**Proteins in conditioned medium and extracellular vesicles from human adipose-derived stromal cells and dermal fibroblasts**

Primary adipose-derived stem/stromal cells and dermal fibroblasts were isolated from surgical waste tissue of female donors. Near-confluent cultures were moved to serum-free, phenol red-free medium for 72 hours. Part of each spent medium was concentrated on a 3 kDa cut-off filter, which keeps both soluble proteins and vesicles. Extracellular vesicles were pelleted from the remainder by two rounds of ultracentrifugation at 100,000 g.

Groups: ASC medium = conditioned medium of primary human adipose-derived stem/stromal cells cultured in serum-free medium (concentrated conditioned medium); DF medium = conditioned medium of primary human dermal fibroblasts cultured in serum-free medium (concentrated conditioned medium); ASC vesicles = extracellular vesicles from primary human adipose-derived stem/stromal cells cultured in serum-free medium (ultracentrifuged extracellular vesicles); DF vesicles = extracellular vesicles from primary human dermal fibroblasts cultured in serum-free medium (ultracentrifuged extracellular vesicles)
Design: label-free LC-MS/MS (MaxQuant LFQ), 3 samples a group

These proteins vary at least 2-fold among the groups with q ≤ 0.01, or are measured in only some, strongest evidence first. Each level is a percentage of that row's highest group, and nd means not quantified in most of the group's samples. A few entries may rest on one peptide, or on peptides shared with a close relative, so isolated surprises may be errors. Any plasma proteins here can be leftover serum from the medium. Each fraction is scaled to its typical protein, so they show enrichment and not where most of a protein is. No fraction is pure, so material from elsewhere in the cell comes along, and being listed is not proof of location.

Gene,Protein,ASC medium,DF medium,ASC vesicles,DF vesicles
ANXA1,Annexin A1,3,<1,98,100
ANXA6,Annexin A6,nd,<1,44,100
SDCBP,Syntenin-1,nd,<1,100,61
ANXA5,Annexin A5,<1,<1,60,100
NT5E,5'-nucleotidase,nd,<1,100,56
MFGE8,Lactadherin,<1,2,42,100
CLSTN1,Calsyntenin-1,97,100,3,1
SERPINF1,Pigment epithelium-derived factor,72,100,<1,2
SDF4,45 kDa calcium-binding protein,100,88,1,nd
GAPDH,Glyceraldehyde-3-phosphate dehydrogenase,2,2,79,100
ANXA2/ANXA2P2,Annexin A2,6,2,81,100
NUCB1,Nucleobindin-1,95,100,3,2
AHNAK,Neuroblast differentiation-associated protein AHNAK,2,<1,100,42
CTSB,Cathepsin B,93,100,3,2
LUM,Lumican,100,78,4,3
NUCB2,Nucleobindin-2,79,100,7,3
TUBB4B,Tubulin beta-4B chain,5,3,100,94
IGFBP7,Insulin-like growth factor-binding protein 7,100,48,2,1
CLEC11A,C-type lectin domain family 11 member A,68,100,3,7
H2AC20/H2AC18,Histone H2A type 2-C,1,4,100,70
QSOX1,Sulfhydryl oxidase 1,100,74,2,2
FAP,Prolyl endopeptidase FAP,3,4,100,81
EEF1A1P5/EEF1A1,Putative elongation factor 1-alpha-like 3,7,5,79,100
CPE,Carboxypeptidase E,100,34,1,nd
DCN,Decorin,100,67,8,5
ITGB1,Integrin beta-1,nd,3,100,80
H2BC14,Histone H2B type 1-M,4,9,100,88
CD81,CD81 antigen,nd,3,100,88
TUBA1A/TUBA3D/TUBA3C,Tubulin alpha-1A chain,3,3,71,100
ISLR,Immunoglobulin superfamily containing leucine-rich repeat protein,99,100,3,7
VASN,Vasorin,66,100,3,4
TNXB,Tenascin-X,50,2,100,11
PSMA1,Proteasome subunit alpha type-1,nd,6,59,100
IGFBP3,Insulin-like growth factor-binding protein 3,100,34,9,3
GAS6,Growth arrest-specific protein 6,4,100,nd,nd
HEXA,Beta-hexosaminidase subunit alpha,100,60,5,6
FSTL1,Follistatin-related protein 1,65,100,8,5
SEPTIN2,Septin-2,5,nd,100,64
ANPEP,Aminopeptidase N,9,7,84,100
B2M,Beta-2-microglobulin,72,100,7,9
CAP1,Adenylyl cyclase-associated protein 1,nd,4,97,100
TUBB,Tubulin beta chain,7,nd,100,98
ECM1,Extracellular matrix protein 1,100,52,7,5
DKK3,Dickkopf-related protein 3,45,100,nd,6
CST3,Cystatin-C,97,100,8,nd
DPT,Dermatopontin,nd,100,nd,6
PDGFRB,Platelet-derived growth factor receptor beta,9,8,100,57
S100A10,Protein S100-A10,22,7,92,100
GSN,Gelsolin,100,28,11,8
FMOD,Fibromodulin,100,34,12,nd
MARCKS,Myristoylated alanine-rich C-kinase substrate,15,27,100,98
ACTG1,"Actin, cytoplasmic 2",18,18,63,100
MYH9,Myosin-9,17,37,87,100
IGFBP4,Insulin-like growth factor-binding protein 4,100,95,23,17
CFL1,Cofilin-1,19,33,75,100
ACTC1/ACTA1,"Actin, alpha cardiac muscle 1",20,21,63,100
PKM,Pyruvate kinase PKM,28,31,100,100

Classic vesicle proteins such as syntenin-1, CD81, lactadherin, integrin beta-1 and several annexins reach their highest levels in the vesicle preparations, along with histones, tubulins and GAPDH. Proteins that pass through the endoplasmic reticulum and Golgi, including nucleobindin-1 and -2, calsyntenin-1, pigment epithelium-derived factor, cathepsin B and the 45 kDa calcium-binding protein, peak in the concentrated medium instead. Each cell population came from a different donor, so differences between the two cell types may partly reflect donor variation.